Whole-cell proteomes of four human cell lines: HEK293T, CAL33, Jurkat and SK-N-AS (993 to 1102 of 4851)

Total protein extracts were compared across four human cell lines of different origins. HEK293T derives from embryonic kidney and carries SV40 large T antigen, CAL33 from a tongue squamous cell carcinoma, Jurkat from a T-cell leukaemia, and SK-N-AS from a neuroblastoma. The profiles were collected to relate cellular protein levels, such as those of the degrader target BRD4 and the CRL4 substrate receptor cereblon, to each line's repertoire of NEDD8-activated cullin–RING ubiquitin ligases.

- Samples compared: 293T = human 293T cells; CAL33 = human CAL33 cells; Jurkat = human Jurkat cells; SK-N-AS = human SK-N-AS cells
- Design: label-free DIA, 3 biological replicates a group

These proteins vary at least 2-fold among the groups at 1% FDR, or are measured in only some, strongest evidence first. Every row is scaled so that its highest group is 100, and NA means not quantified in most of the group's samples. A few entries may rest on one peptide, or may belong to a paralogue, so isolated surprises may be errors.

gene	accession	description	293T	CAL33	Jurkat	SK-N-AS
LRRC8A	Q8IWT6	Volume-regulated anion channel subunit LRRC8A	26	100	21	41
NECAP1	Q8NC96	Adaptin ear-binding coat-associated protein 1	100	62	21	87
VAPB	O95292	Vesicle-associated membrane protein-associated protein B/C	27	100	21	38
TDP1	Q9NUW8	Tyrosyl-DNA phosphodiesterase 1	54	20	100	43
SFRP1	Q8N474	Secreted frizzled-related protein 1	15	4	NA	100
LSS	P48449	Lanosterol synthase	26	28	100	85
PIN4	Q9Y237	Peptidyl-prolyl cis-trans isomerase NIMA-interacting 4	100	24	52	47
ZBTB7B	O15156	Zinc finger and BTB domain-containing protein 7B	12	100	NA	54
GTPBP1	O00178	GTP-binding protein 1	100	66	62	22
CAVIN3	Q969G5	Caveolae-associated protein 3	NA	100	NA	12
COA3	Q9Y2R0	Cytochrome c oxidase assembly factor 3 homolog, mitochondrial	100	86	16	41
SPAG5	Q96R06	Sperm-associated antigen 5	94	63	100	18
TOP2A	P11388	DNA topoisomerase 2-alpha	62	27	100	25
NFIA	Q12857	Nuclear factor 1 A-type	27	62	19	100
PSAP	P07602	Prosaposin	22	48	100	51
XYLB	O75191	Xylulose kinase	70	10	100	17
PPP2R1B	P30154	Serine/threonine-protein phosphatase 2A 65 kDa regulatory subunit A beta isoform	56	43	100	25
CUTC	Q9NTM9	Copper homeostasis protein cutC homolog	100	21	76	53
PLEKHG3	A1L390	Pleckstrin homology domain-containing family G member 3	34	100	11	21
DHPS	P49366	Deoxyhypusine synthase	22	36	100	47
TRAF4	Q9BUZ4	TNF receptor-associated factor 4	56	94	100	11
ECD	O95905	Protein ecdysoneless homolog	100	39	21	38
SH3PXD2B	A1X283	SH3 and PX domain-containing protein 2B	79	29	26	100
ATAD2	Q6PL18	ATPase family AAA domain-containing protein 2	28	56	100	33
HAPSTR1	Q14CZ0	HUWE1-associated protein modifying stress responses 1	9	100	7	3
CSNK1A1	P48729	Casein kinase I isoform alpha	24	100	24	25
PTX3	P26022	Pentraxin-related protein PTX3	3	NA	16	100
HEATR5A	Q86XA9	HEAT repeat-containing protein 5A	100	81	16	52
OASL	Q15646	2'-5'-oligoadenylate synthase-like protein	7	100	10	17
CUEDC2	Q9H467	CUE domain-containing protein 2	81	17	100	38
AKT1S1	Q96B36	Proline-rich AKT1 substrate 1	62	91	16	100
TCF25	Q9BQ70	Ribosome quality control complex subunit TCF25	100	60	68	17
MCCC1	Q96RQ3	Methylcrotonoyl-CoA carboxylase subunit alpha, mitochondrial	24	100	33	85
LTV1	Q96GA3	Protein LTV1 homolog	100	33	54	21
A0A0J9YYD9	A0A0J9YYD9	Tudor domain-containing protein	NA	2	100	NA
RNF114	Q9Y508	E3 ubiquitin-protein ligase RNF114	49	100	72	29
HAX1	O00165	HCLS1-associated protein X-1	96	23	100	31
ITGA3	P26006	Integrin alpha-3	8	100	12	95
SMYD3	Q9H7B4	Histone-lysine N-methyltransferase SMYD3	27	16	100	38
SLC26A6	Q9BXS9	Solute carrier family 26 member 6	100	66	27	10
RIPOR1	Q6ZS17	Rho family-interacting cell polarization regulator 1	61	34	4	100
CHST11	Q9NPF2	Carbohydrate sulfotransferase 11	5	7	100	32
UBE2Z	Q9H832	Ubiquitin-conjugating enzyme E2 Z	60	92	28	100
ALG6	Q9Y672	Dolichyl pyrophosphate Man9GlcNAc2 alpha-1,3-glucosyltransferase	100	40	54	16
GBP4	Q96PP9	Guanylate-binding protein 4	16	31	14	100
FAHD1	Q6P587	Oxaloacetate tautomerase FAHD1, mitochondrial	39	100	24	61
STK39	Q9UEW8	STE20/SPS1-related proline-alanine-rich protein kinase	23	66	100	69
DIS3	Q9Y2L1	Exosome complex exonuclease RRP44	100	28	36	51
ACTMAP	Q5BKX5	Actin maturation protease	74	16	100	31
FDPS	P14324	Farnesyl pyrophosphate synthase	28	33	100	66
SCARB1	Q8WTV0	Scavenger receptor class B member 1	100	24	12	65
VANGL1	Q8TAA9	Vang-like protein 1	33	100	30	15
CAMK2B	Q13554	Calcium/calmodulin-dependent protein kinase type II subunit beta	23	83	4	100
SDF2	Q99470	Stromal cell-derived factor 2	23	100	37	89
PPP4R1	Q8TF05	Serine/threonine-protein phosphatase 4 regulatory subunit 1	27	100	30	47
FMNL1	O95466	Formin-like protein 1	17	10	100	14
TAGLN2	P37802	Transgelin-2	28	100	30	85
PYCARD	Q9ULZ3	Apoptosis-associated speck-like protein containing a CARD	15	100	12	15
WWTR1	Q9GZV5	WW domain-containing transcription regulator protein 1	17	100	NA	11
DDX55	Q8NHQ9	ATP-dependent RNA helicase DDX55	70	26	100	95
SMIM15	Q7Z3B0	Small integral membrane protein 15	42	11	56	100
FZD6	O60353	Frizzled-6	6	100	8	5
MAPKBP1	O60336	Mitogen-activated protein kinase-binding protein 1	15	100	67	38
AIFM2	Q9BRQ8	Ferroptosis suppressor protein 1	19	51	8	100
STX6	O43752	Syntaxin-6	23	100	38	56
CARHSP1	Q9Y2V2	Calcium-regulated heat-stable protein 1	25	36	100	32
SUSD5	O60279	Sushi domain-containing protein 5	13	100	NA	13
POMT2	Q9UKY4	Protein O-mannosyl-transferase 2	100	65	9	65
PYCR1	P32322	Pyrroline-5-carboxylate reductase 1, mitochondrial	95	25	90	100
GALK1	P51570	Galactokinase	100	26	78	96
HDHD2	Q9H0R4	Haloacid dehalogenase-like hydrolase domain-containing protein 2	45	27	95	100
SHPRH	Q149N8	E3 ubiquitin-protein ligase SHPRH	100	46	48	18
AIDA	Q96BJ3	Axin interactor, dorsalization-associated protein	38	23	19	100
GPX4	P36969	Phospholipid hydroperoxide glutathione peroxidase GPX4	50	62	24	100
KLF12	Q9Y4X4	Krueppel-like factor 12	55	NA	100	12
MDN1	Q9NU22	Midasin	100	29	70	68
ANKRD50	Q9ULJ7	Ankyrin repeat domain-containing protein 50	21	39	21	100
NIT2	Q9NQR4	Omega-amidase NIT2	25	81	100	61
ARG2	P78540	Arginase-2, mitochondrial	100	23	20	20
TAX1BP1	Q86VP1	Tax1-binding protein 1	24	100	26	55
NR3C1	P04150	Glucocorticoid receptor	21	100	29	43
SDF4	Q9BRK5	45 kDa calcium-binding protein	65	100	22	89
ADAM17	P78536	Disintegrin and metalloproteinase domain-containing protein 17	40	90	23	100
TRBV12-3	P01733	T cell receptor beta variable 12-3	NA	12	100	30
LRRC8C	Q8TDW0	Volume-regulated anion channel subunit LRRC8C	33	76	25	100
DHX30	Q7L2E3	ATP-dependent RNA helicase DHX30	100	30	73	40
ME2	P23368	NAD-dependent malic enzyme, mitochondrial	28	24	100	40
FERMT3	Q86UX7	Fermitin family homolog 3	6	11	84	100
GRAMD2B	Q96HH9	GRAM domain-containing protein 2B	100	34	2	25
PACS1	Q6VY07	Phosphofurin acidic cluster sorting protein 1	21	52	44	100
MAPKAPK3	Q16644	MAP kinase-activated protein kinase 3	38	16	100	19
TXNRD1	Q16881	Thioredoxin reductase 1, cytoplasmic	26	63	66	100
MT1F	P04733	Metallothionein-1F	6	100	24	42
MAOB	P27338	Amine oxidase [flavin-containing] B	4	NA	NA	100
TAB2	Q9NYJ8	TGF-beta-activated kinase 1 and MAP3K7-binding protein 2	78	100	18	38
ACAD11	Q709F0	Acyl-CoA dehydrogenase family member 11	100	23	NA	35
PSMB9	P28065	Proteasome subunit beta type-9	14	37	100	43
CACNA2D1	P54289	Voltage-dependent calcium channel subunit alpha-2/delta-1	44	12	18	100
PNPLA6	Q8IY17	Patatin-like phospholipase domain-containing protein 6	20	41	86	100
SLC44A2	Q8IWA5	Choline transporter-like protein 2	13	100	17	16
MEIS1	O00470	Homeobox protein Meis1	73	19	12	100
HK1	P19367	Hexokinase-1	43	51	22	100
NFKB1	P19838	Nuclear factor NF-kappa-B p105 subunit	31	100	97	62
ITK	Q08881	Tyrosine-protein kinase ITK/TSK	3	12	100	NA
RIGI	O95786	Antiviral innate immune response receptor RIG-I	9	100	32	19
FHIP2A	Q5W0V3	FHF complex subunit HOOK interacting protein 2A	23	44	100	25
BGN	P21810	Biglycan	10	14	16	100
PKP2	Q99959	Plakophilin-2	12	100	6	3
SLC25A4	P12235	ADP/ATP translocase 1	99	25	69	100
HMOX2	P30519	Heme oxygenase 2	46	100	50	26